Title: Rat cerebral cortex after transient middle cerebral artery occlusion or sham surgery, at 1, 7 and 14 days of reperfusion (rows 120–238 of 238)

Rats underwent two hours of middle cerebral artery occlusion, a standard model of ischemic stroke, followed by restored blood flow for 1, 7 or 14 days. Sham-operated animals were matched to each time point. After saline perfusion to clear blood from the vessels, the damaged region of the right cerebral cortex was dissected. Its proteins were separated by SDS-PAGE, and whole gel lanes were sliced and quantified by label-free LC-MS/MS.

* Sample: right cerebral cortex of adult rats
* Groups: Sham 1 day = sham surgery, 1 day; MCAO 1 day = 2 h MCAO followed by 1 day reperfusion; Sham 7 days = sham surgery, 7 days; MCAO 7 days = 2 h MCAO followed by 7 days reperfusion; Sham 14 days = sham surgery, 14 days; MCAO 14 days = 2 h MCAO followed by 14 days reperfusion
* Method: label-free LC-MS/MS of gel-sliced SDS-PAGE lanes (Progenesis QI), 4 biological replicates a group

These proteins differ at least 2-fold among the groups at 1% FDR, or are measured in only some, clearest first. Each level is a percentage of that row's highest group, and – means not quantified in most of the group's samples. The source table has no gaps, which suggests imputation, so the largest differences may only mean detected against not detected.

* Cxcl12, Stromal cell-derived factor 1; Sham 1 day = 30, MCAO 1 day = 39, Sham 7 days = 31, MCAO 7 days = 95, Sham 14 days = 34, MCAO 14 days = 100
* A0A0G2K9P4; Sham 1 day = 32, MCAO 1 day = 71, Sham 7 days = 31, MCAO 7 days = 100, Sham 14 days = 34, MCAO 14 days = 74
* Map2, Microtubule-associated protein 2; Sham 1 day = 95, MCAO 1 day = 54, Sham 7 days = 91, MCAO 7 days = 43, Sham 14 days = 100, MCAO 14 days = 66
* Ppp1r14b, Protein phosphatase 1 regulatory subunit 14B; Sham 1 day = 48, MCAO 1 day = 40, Sham 7 days = 45, MCAO 7 days = 100, Sham 14 days = 41, MCAO 14 days = 70
* A1m, Alpha-1-macroglobulin; Sham 1 day = 25, MCAO 1 day = 100, Sham 7 days = 27, MCAO 7 days = 37, Sham 14 days = 25, MCAO 14 days = 39
* Cp, Ceruloplasmin; Sham 1 day = 40, MCAO 1 day = 72, Sham 7 days = 43, MCAO 7 days = 76, Sham 14 days = 42, MCAO 14 days = 100
* Necap2, Adaptin ear-binding coat-associated protein 2; Sham 1 day = 36, MCAO 1 day = 35, Sham 7 days = 43, MCAO 7 days = 100, Sham 14 days = 42, MCAO 14 days = 72
* Mgp, Matrix Gla protein; Sham 1 day = 32, MCAO 1 day = 38, Sham 7 days = 33, MCAO 7 days = 100, Sham 14 days = 32, MCAO 14 days = 83
* Rbm3, RNA-binding protein 3; Sham 1 day = 41, MCAO 1 day = 38, Sham 7 days = 51, MCAO 7 days = 100, Sham 14 days = 31, MCAO 14 days = 45
* Dhfr, Dihydrofolate reductase; Sham 1 day = 22, MCAO 1 day = 26, Sham 7 days = 21, MCAO 7 days = 100, Sham 14 days = 21, MCAO 14 days = 30
* Npc2, NPC intracellular cholesterol transporter 2; Sham 1 day = 35, MCAO 1 day = 46, Sham 7 days = 38, MCAO 7 days = 100, Sham 14 days = 36, MCAO 14 days = 62
* Pgm2, Phosphoglucomutase 2; Sham 1 day = 47, MCAO 1 day = 48, Sham 7 days = 41, MCAO 7 days = 69, Sham 14 days = 41, MCAO 14 days = 100
* Psme1, Proteasome activator complex subunit 1; Sham 1 day = 29, MCAO 1 day = 31, Sham 7 days = 25, MCAO 7 days = 60, Sham 14 days = 45, MCAO 14 days = 100
* H2az1, Histone H2A; Sham 1 day = 28, MCAO 1 day = 33, Sham 7 days = 29, MCAO 7 days = 100, Sham 14 days = 28, MCAO 14 days = 52
* Ptpn6, Tyrosine-protein phosphatase non-receptor type; Sham 1 day = 45, MCAO 1 day = 47, Sham 7 days = 50, MCAO 7 days = 100, Sham 14 days = 42, MCAO 14 days = 82
* Ppgb, Carboxypeptidase; Sham 1 day = 47, MCAO 1 day = 42, Sham 7 days = 48, MCAO 7 days = 100, Sham 14 days = 46, MCAO 14 days = 92
* Fuca1, Alpha-L-fucosidase; Sham 1 day = 31, MCAO 1 day = 30, Sham 7 days = 29, MCAO 7 days = 100, Sham 14 days = 37, MCAO 14 days = 79
* Lgals5, Galectin 5; Sham 1 day = 29, MCAO 1 day = 93, Sham 7 days = 40, MCAO 7 days = 100, Sham 14 days = 47, MCAO 14 days = 70
* P4hb, Protein disulfide-isomerase; Sham 1 day = 55, MCAO 1 day = 61, Sham 7 days = 57, MCAO 7 days = 100, Sham 14 days = 49, MCAO 14 days = 82
* Capn1, Calpain-1 catalytic subunit; Sham 1 day = 37, MCAO 1 day = 37, Sham 7 days = 22, MCAO 7 days = 54, Sham 14 days = 32, MCAO 14 days = 100
* Cpeb3, Cytoplasmic polyadenylation element binding protein 3; Sham 1 day = 80, MCAO 1 day = 40, Sham 7 days = 80, MCAO 7 days = 42, Sham 14 days = 100, MCAO 14 days = 42
* H1-4, Histone H1.4; Sham 1 day = 50, MCAO 1 day = 43, Sham 7 days = 49, MCAO 7 days = 96, Sham 14 days = 54, MCAO 14 days = 100
* Tsr2, Pre-rRNA-processing protein TSR2 homolog; Sham 1 day = 90, MCAO 1 day = 70, Sham 7 days = 100, MCAO 7 days = 33, Sham 14 days = 99, MCAO 14 days = 59
* Tgm2, Protein-glutamine gamma-glutamyltransferase 2; Sham 1 day = 50, MCAO 1 day = 60, Sham 7 days = 52, MCAO 7 days = 92, Sham 14 days = 46, MCAO 14 days = 100
* Lgals3bp, Galectin-3-binding protein; Sham 1 day = 49, MCAO 1 day = 67, Sham 7 days = 57, MCAO 7 days = 100, Sham 14 days = 49, MCAO 14 days = 93
* Tcirg1, V-type proton ATPase subunit a; Sham 1 day = 43, MCAO 1 day = 32, Sham 7 days = 38, MCAO 7 days = 100, Sham 14 days = 45, MCAO 14 days = 79
* C0JPT7; Sham 1 day = 59, MCAO 1 day = 59, Sham 7 days = 62, MCAO 7 days = 100, Sham 14 days = 49, MCAO 14 days = 88
* Rer1, Protein RER1; Sham 1 day = 51, MCAO 1 day = 65, Sham 7 days = 35, MCAO 7 days = 48, Sham 14 days = 83, MCAO 14 days = 100
* Cnn3, Calponin-3; Sham 1 day = 56, MCAO 1 day = 49, Sham 7 days = 53, MCAO 7 days = 90, Sham 14 days = 48, MCAO 14 days = 100
* H1-6, Histone H1t; Sham 1 day = 52, MCAO 1 day = 45, Sham 7 days = 50, MCAO 7 days = 100, Sham 14 days = 54, MCAO 14 days = 100
* Ptbp1, Polypyrimidine tract-binding protein 1; Sham 1 day = 39, MCAO 1 day = 50, Sham 7 days = 42, MCAO 7 days = 100, Sham 14 days = 41, MCAO 14 days = 86
* Ctss, Cathepsin S; Sham 1 day = 44, MCAO 1 day = 50, Sham 7 days = 50, MCAO 7 days = 100, Sham 14 days = 44, MCAO 14 days = 82
* Bin2, Bridging integrator 2; Sham 1 day = 49, MCAO 1 day = 51, Sham 7 days = 43, MCAO 7 days = 100, Sham 14 days = 44, MCAO 14 days = 77
* Mlc1, Modulator of VRAC current 1; Sham 1 day = 51, MCAO 1 day = 49, Sham 7 days = 37, MCAO 7 days = 76, Sham 14 days = 67, MCAO 14 days = 100
* Myof, Myoferlin; Sham 1 day = 34, MCAO 1 day = 41, Sham 7 days = 50, MCAO 7 days = 100, Sham 14 days = 73, MCAO 14 days = 96
* Parp1, Poly [ADP-ribose] polymerase 1; Sham 1 day = 36, MCAO 1 day = 33, Sham 7 days = 36, MCAO 7 days = 100, Sham 14 days = 33, MCAO 14 days = 69
* Col6a1, Collagen alpha-1(VI) chain; Sham 1 day = 48, MCAO 1 day = 47, Sham 7 days = 47, MCAO 7 days = 96, Sham 14 days = 46, MCAO 14 days = 100
* Serpinb1a, Leukocyte elastase inhibitor A; Sham 1 day = 43, MCAO 1 day = 83, Sham 7 days = 58, MCAO 7 days = 100, Sham 14 days = 59, MCAO 14 days = 94
* Atox1, Copper transport protein ATOX1; Sham 1 day = 35, MCAO 1 day = 54, Sham 7 days = 50, MCAO 7 days = 39, Sham 14 days = 44, MCAO 14 days = 100
* A0A0G2JZ56; Sham 1 day = 57, MCAO 1 day = 100, Sham 7 days = 65, MCAO 7 days = 96, Sham 14 days = 47, MCAO 14 days = 77
* Rgs12, Regulator of G-protein signaling 12; Sham 1 day = 100, MCAO 1 day = 58, Sham 7 days = 69, MCAO 7 days = 43, Sham 14 days = 81, MCAO 14 days = 40
* A0A0G2K793; Sham 1 day = 38, MCAO 1 day = 56, Sham 7 days = 55, MCAO 7 days = 100, Sham 14 days = 33, MCAO 14 days = 59
* Jcad, Junctional cadherin 5 associated; Sham 1 day = 65, MCAO 1 day = 52, Sham 7 days = 70, MCAO 7 days = 52, Sham 14 days = 100, MCAO 14 days = 47
* Col1a1, Collagen alpha-1(I) chain; Sham 1 day = 57, MCAO 1 day = 46, Sham 7 days = 70, MCAO 7 days = 100, Sham 14 days = 47, MCAO 14 days = 85
* A0A0G2JUT0; Sham 1 day = 41, MCAO 1 day = 47, Sham 7 days = 41, MCAO 7 days = 100, Sham 14 days = 42, MCAO 14 days = 66
* Hexb, Beta-hexosaminidase subunit beta; Sham 1 day = 44, MCAO 1 day = 51, Sham 7 days = 47, MCAO 7 days = 100, Sham 14 days = 49, MCAO 14 days = 76
* Padi2, Protein-arginine deiminase; Sham 1 day = 47, MCAO 1 day = 50, Sham 7 days = 56, MCAO 7 days = 57, Sham 14 days = 47, MCAO 14 days = 100
* Nrgn, Neurogranin; Sham 1 day = 81, MCAO 1 day = 60, Sham 7 days = 66, MCAO 7 days = 45, Sham 14 days = 100, MCAO 14 days = 45
* ENSRNOG00000070169, Ig-like domain-containing protein; Sham 1 day = 37, MCAO 1 day = 100, Sham 7 days = 42, MCAO 7 days = 67, Sham 14 days = 68, MCAO 14 days = 73
* Stom, Stomatin; Sham 1 day = 38, MCAO 1 day = 48, Sham 7 days = 36, MCAO 7 days = 100, Sham 14 days = 36, MCAO 14 days = 74
* H2bc1, Histone H2B type 1-A; Sham 1 day = 52, MCAO 1 day = 51, Sham 7 days = 57, MCAO 7 days = 100, Sham 14 days = 49, MCAO 14 days = 91
* Camk4, Calcium/calmodulin-dependent protein kinase type IV; Sham 1 day = 100, MCAO 1 day = 57, Sham 7 days = 84, MCAO 7 days = 64, Sham 14 days = 89, MCAO 14 days = 49
* Plxnb2, Plexin B2; Sham 1 day = 61, MCAO 1 day = 49, Sham 7 days = 48, MCAO 7 days = 76, Sham 14 days = 55, MCAO 14 days = 100
* Pfn1, Profilin-1; Sham 1 day = 48, MCAO 1 day = 53, Sham 7 days = 46, MCAO 7 days = 100, Sham 14 days = 62, MCAO 14 days = 72
* Msn, Moesin; Sham 1 day = 54, MCAO 1 day = 61, Sham 7 days = 54, MCAO 7 days = 97, Sham 14 days = 49, MCAO 14 days = 100
* Uaca, Uveal autoantigen with coiled-coil domains and ankyrin repeats; Sham 1 day = 38, MCAO 1 day = 46, Sham 7 days = 41, MCAO 7 days = 85, Sham 14 days = 51, MCAO 14 days = 100
* Csk, Tyrosine-protein kinase CSK; Sham 1 day = 43, MCAO 1 day = 51, Sham 7 days = 45, MCAO 7 days = 100, Sham 14 days = 42, MCAO 14 days = 62
* Col4a5, Collagen type IV alpha 5 chain; Sham 1 day = 62, MCAO 1 day = 60, Sham 7 days = 89, MCAO 7 days = 100, Sham 14 days = 40, MCAO 14 days = 89
* Snca, Alpha-synuclein; Sham 1 day = 94, MCAO 1 day = 84, Sham 7 days = 100, MCAO 7 days = 46, Sham 14 days = 90, MCAO 14 days = 50
* Septin9, Septin 9; Sham 1 day = 46, MCAO 1 day = 58, Sham 7 days = 51, MCAO 7 days = 100, Sham 14 days = 39, MCAO 14 days = 90
* Esyt1, Extended synaptotagmin-1; Sham 1 day = 53, MCAO 1 day = 58, Sham 7 days = 51, MCAO 7 days = 100, Sham 14 days = 49, MCAO 14 days = 83
* Sub1, Activated RNA polymerase II transcriptional coactivator p15; Sham 1 day = 88, MCAO 1 day = 64, Sham 7 days = 100, MCAO 7 days = 44, Sham 14 days = 86, MCAO 14 days = 49
* Galns, N-acetylgalactosamine-6-sulfatase; Sham 1 day = 54, MCAO 1 day = 52, Sham 7 days = 55, MCAO 7 days = 100, Sham 14 days = 42, MCAO 14 days = 67
* Gyg1, glycogenin glucosyltransferase; Sham 1 day = 43, MCAO 1 day = 47, Sham 7 days = 44, MCAO 7 days = 72, Sham 14 days = 47, MCAO 14 days = 100
* B2RZ57; Sham 1 day = 73, MCAO 1 day = 83, Sham 7 days = 100, MCAO 7 days = 34, Sham 14 days = 79, MCAO 14 days = 68
* Ftl1l5, Ferritin; Sham 1 day = 46, MCAO 1 day = 55, Sham 7 days = 44, MCAO 7 days = 75, Sham 14 days = 39, MCAO 14 days = 100
* Txndc12, Thioredoxin domain-containing protein 12; Sham 1 day = 52, MCAO 1 day = 53, Sham 7 days = 100, MCAO 7 days = 72, Sham 14 days = 46, MCAO 14 days = 54
* Arsb, Arsb protein; Sham 1 day = 55, MCAO 1 day = 50, Sham 7 days = 55, MCAO 7 days = 97, Sham 14 days = 64, MCAO 14 days = 100
* Igh-1a, Ig gamma-2B chain C region; Sham 1 day = 35, MCAO 1 day = 100, Sham 7 days = 38, MCAO 7 days = 43, Sham 14 days = 37, MCAO 14 days = 50
* Tns1, Tensin 1; Sham 1 day = 100, MCAO 1 day = 40, Sham 7 days = 62, MCAO 7 days = 36, Sham 14 days = 71, MCAO 14 days = 55
* Tpm4, Tropomyosin alpha-4 chain; Sham 1 day = 50, MCAO 1 day = 56, Sham 7 days = 48, MCAO 7 days = 81, Sham 14 days = 48, MCAO 14 days = 100
* Spata2L, Spermatogenesis associated 2-like; Sham 1 day = 96, MCAO 1 day = 67, Sham 7 days = 90, MCAO 7 days = 41, Sham 14 days = 100, MCAO 14 days = 52
* Clasp1, Cytoplasmic linker associated protein 1; Sham 1 day = 55, MCAO 1 day = 100, Sham 7 days = 59, MCAO 7 days = 63, Sham 14 days = 42, MCAO 14 days = 54
* Selenof, Selenoprotein F; Sham 1 day = 40, MCAO 1 day = 57, Sham 7 days = 49, MCAO 7 days = 100, Sham 14 days = 57, MCAO 14 days = 62
* Mug5, Murinoglobulin 1 like 1; Sham 1 day = 35, MCAO 1 day = 100, Sham 7 days = 42, MCAO 7 days = 46, Sham 14 days = 34, MCAO 14 days = 47
* Vwa1, von Willebrand factor A domain-containing protein 1; Sham 1 day = 48, MCAO 1 day = 62, Sham 7 days = 48, MCAO 7 days = 100, Sham 14 days = 46, MCAO 14 days = 80
* Hsp90b1, Heat shock protein 90 beta family member 1; Sham 1 day = 56, MCAO 1 day = 61, Sham 7 days = 58, MCAO 7 days = 100, Sham 14 days = 47, MCAO 14 days = 70
* Pcmt1, Protein-L-isoaspartate(D-aspartate) O-methyltransferase; Sham 1 day = 87, MCAO 1 day = 95, Sham 7 days = 100, MCAO 7 days = 36, Sham 14 days = 90, MCAO 14 days = 54
* Upp1, Uridine phosphorylase; Sham 1 day = 48, MCAO 1 day = 67, Sham 7 days = 69, MCAO 7 days = 100, Sham 14 days = 61, MCAO 14 days = 96
* Rpsa, Small ribosomal subunit protein uS2; Sham 1 day = 42, MCAO 1 day = 66, Sham 7 days = 45, MCAO 7 days = 100, Sham 14 days = 49, MCAO 14 days = 74
* Dera, deoxyribose-phosphate aldolase; Sham 1 day = 35, MCAO 1 day = 65, Sham 7 days = 47, MCAO 7 days = 100, Sham 14 days = 52, MCAO 14 days = 75
* Aqp1, Aquaporin-1; Sham 1 day = 39, MCAO 1 day = 51, Sham 7 days = 50, MCAO 7 days = 59, Sham 14 days = 49, MCAO 14 days = 100
* Rpl22, Large ribosomal subunit protein eL22; Sham 1 day = 55, MCAO 1 day = 50, Sham 7 days = 60, MCAO 7 days = 100, Sham 14 days = 48, MCAO 14 days = 63
* Mpdu1, Mannose-P-dolichol utilization defect 1 protein; Sham 1 day = 66, MCAO 1 day = 100, Sham 7 days = 37, MCAO 7 days = 61, Sham 14 days = 92, MCAO 14 days = 89
* D3ZPT0; Sham 1 day = 83, MCAO 1 day = 60, Sham 7 days = 85, MCAO 7 days = 39, Sham 14 days = 100, MCAO 14 days = 46
* Col15a1, Collagen type XV alpha 1 chain; Sham 1 day = 73, MCAO 1 day = 67, Sham 7 days = 100, MCAO 7 days = 69, Sham 14 days = 44, MCAO 14 days = 58
* Pdia6, Protein disulfide-isomerase A6; Sham 1 day = 45, MCAO 1 day = 44, Sham 7 days = 49, MCAO 7 days = 100, Sham 14 days = 51, MCAO 14 days = 71
* Plcg2, 1-phosphatidylinositol 4,5-bisphosphate phosphodiesterase gamma; Sham 1 day = 53, MCAO 1 day = 74, Sham 7 days = 50, MCAO 7 days = 100, Sham 14 days = 53, MCAO 14 days = 90
* Hrg, Histidine-rich glycoprotein; Sham 1 day = 51, MCAO 1 day = 100, Sham 7 days = 51, MCAO 7 days = 46, Sham 14 days = 49, MCAO 14 days = 48
* Cacnb1, Voltage-dependent L-type calcium channel subunit beta-1; Sham 1 day = 100, MCAO 1 day = 67, Sham 7 days = 83, MCAO 7 days = 46, Sham 14 days = 92, MCAO 14 days = 71
* Rgs10, Regulator of G-protein signaling 10; Sham 1 day = 58, MCAO 1 day = 60, Sham 7 days = 45, MCAO 7 days = 100, Sham 14 days = 55, MCAO 14 days = 98
* Pnp, Purine nucleoside phosphorylase; Sham 1 day = 56, MCAO 1 day = 57, Sham 7 days = 47, MCAO 7 days = 100, Sham 14 days = 49, MCAO 14 days = 92
* Sfpq, Splicing factor proline/glutamine rich (Polypyrimidine tract binding protein associated); Sham 1 day = 100, MCAO 1 day = 76, Sham 7 days = 84, MCAO 7 days = 43, Sham 14 days = 90, MCAO 14 days = 68
* Srgap3, SLIT-ROBO Rho GTPase-activating protein 3; Sham 1 day = 68, MCAO 1 day = 47, Sham 7 days = 80, MCAO 7 days = 100, Sham 14 days = 47, MCAO 14 days = 83
* Vasp, Vasodilator-stimulated phosphoprotein; Sham 1 day = 55, MCAO 1 day = 49, Sham 7 days = 44, MCAO 7 days = 96, Sham 14 days = 63, MCAO 14 days = 100
* Rbmy1j, RNA binding motif protein Y-linked; Sham 1 day = 40, MCAO 1 day = 47, Sham 7 days = 47, MCAO 7 days = 100, Sham 14 days = 47, MCAO 14 days = 68
* Gng13, G protein subunit gamma 13; Sham 1 day = 50, MCAO 1 day = 70, Sham 7 days = 62, MCAO 7 days = 44, Sham 14 days = 100, MCAO 14 days = 60
* C3, Complement C3; Sham 1 day = 48, MCAO 1 day = 100, Sham 7 days = 52, MCAO 7 days = 68, Sham 14 days = 49, MCAO 14 days = 81
* Hspg2, Heparan sulfate proteoglycan 2; Sham 1 day = 58, MCAO 1 day = 66, Sham 7 days = 69, MCAO 7 days = 100, Sham 14 days = 48, MCAO 14 days = 80
* Dock2, Dedicator of cytokinesis 2; Sham 1 day = 45, MCAO 1 day = 40, Sham 7 days = 66, MCAO 7 days = 95, Sham 14 days = 77, MCAO 14 days = 100
* D4ADD8; Sham 1 day = 90, MCAO 1 day = 100, Sham 7 days = 94, MCAO 7 days = 43, Sham 14 days = 64, MCAO 14 days = 53
* Myh9, Myosin-9; Sham 1 day = 45, MCAO 1 day = 53, Sham 7 days = 54, MCAO 7 days = 98, Sham 14 days = 58, MCAO 14 days = 100
* D4AEG2; Sham 1 day = 40, MCAO 1 day = 44, Sham 7 days = 47, MCAO 7 days = 100, Sham 14 days = 43, MCAO 14 days = 57
* Rpl18a, Large ribosomal subunit protein eL20; Sham 1 day = 48, MCAO 1 day = 46, Sham 7 days = 53, MCAO 7 days = 100, Sham 14 days = 40, MCAO 14 days = 53
* Comt, Catechol O-methyltransferase; Sham 1 day = 41, MCAO 1 day = 44, Sham 7 days = 48, MCAO 7 days = 100, Sham 14 days = 50, MCAO 14 days = 61
* Stmn1, Stathmin; Sham 1 day = 83, MCAO 1 day = 71, Sham 7 days = 82, MCAO 7 days = 48, Sham 14 days = 100, MCAO 14 days = 54
* Hsd17b11, Estradiol 17-beta-dehydrogenase 11; Sham 1 day = 47, MCAO 1 day = 56, Sham 7 days = 57, MCAO 7 days = 100, Sham 14 days = 56, MCAO 14 days = 96
* H4c2, Histone H4; Sham 1 day = 54, MCAO 1 day = 48, Sham 7 days = 47, MCAO 7 days = 100, Sham 14 days = 50, MCAO 14 days = 83
* Nova2, NOVA alternative splicing regulator 2; Sham 1 day = 100, MCAO 1 day = 92, Sham 7 days = 91, MCAO 7 days = 43, Sham 14 days = 99, MCAO 14 days = 68
* Txndc5, Thioredoxin domain-containing protein 5; Sham 1 day = 56, MCAO 1 day = 50, Sham 7 days = 55, MCAO 7 days = 100, Sham 14 days = 45, MCAO 14 days = 93
* Jpt1, HN1; Sham 1 day = 84, MCAO 1 day = 78, Sham 7 days = 94, MCAO 7 days = 46, Sham 14 days = 100, MCAO 14 days = 77
* Trim25, E3 ubiquitin/ISG15 ligase TRIM25; Sham 1 day = 50, MCAO 1 day = 53, Sham 7 days = 50, MCAO 7 days = 55, Sham 14 days = 48, MCAO 14 days = 100
* Mt3, Metallothionein-3; Sham 1 day = 56, MCAO 1 day = 63, Sham 7 days = 100, MCAO 7 days = 48, Sham 14 days = 81, MCAO 14 days = 52
* Hagh, Hydroxyacylglutathione hydrolase, mitochondrial; Sham 1 day = 83, MCAO 1 day = 100, Sham 7 days = 82, MCAO 7 days = 45, Sham 14 days = 96, MCAO 14 days = 56
* Timm10, Mitochondrial import inner membrane translocase subunit Tim10; Sham 1 day = 73, MCAO 1 day = 47, Sham 7 days = 57, MCAO 7 days = 46, Sham 14 days = 100, MCAO 14 days = 67
* Cdc42bpa, Serine/threonine-protein kinase MRCK alpha; Sham 1 day = 100, MCAO 1 day = 64, Sham 7 days = 84, MCAO 7 days = 60, Sham 14 days = 48, MCAO 14 days = 56
* Gsn, Gelsolin; Sham 1 day = 48, MCAO 1 day = 50, Sham 7 days = 49, MCAO 7 days = 100, Sham 14 days = 60, MCAO 14 days = 86
* Emc6, ER membrane protein complex subunit 6; Sham 1 day = 49, MCAO 1 day = 53, Sham 7 days = 55, MCAO 7 days = 100, Sham 14 days = 55, MCAO 14 days = 55
* Hsd17b12, Very-long-chain 3-oxoacyl-CoA reductase; Sham 1 day = 50, MCAO 1 day = 55, Sham 7 days = 55, MCAO 7 days = 100, Sham 14 days = 51, MCAO 14 days = 64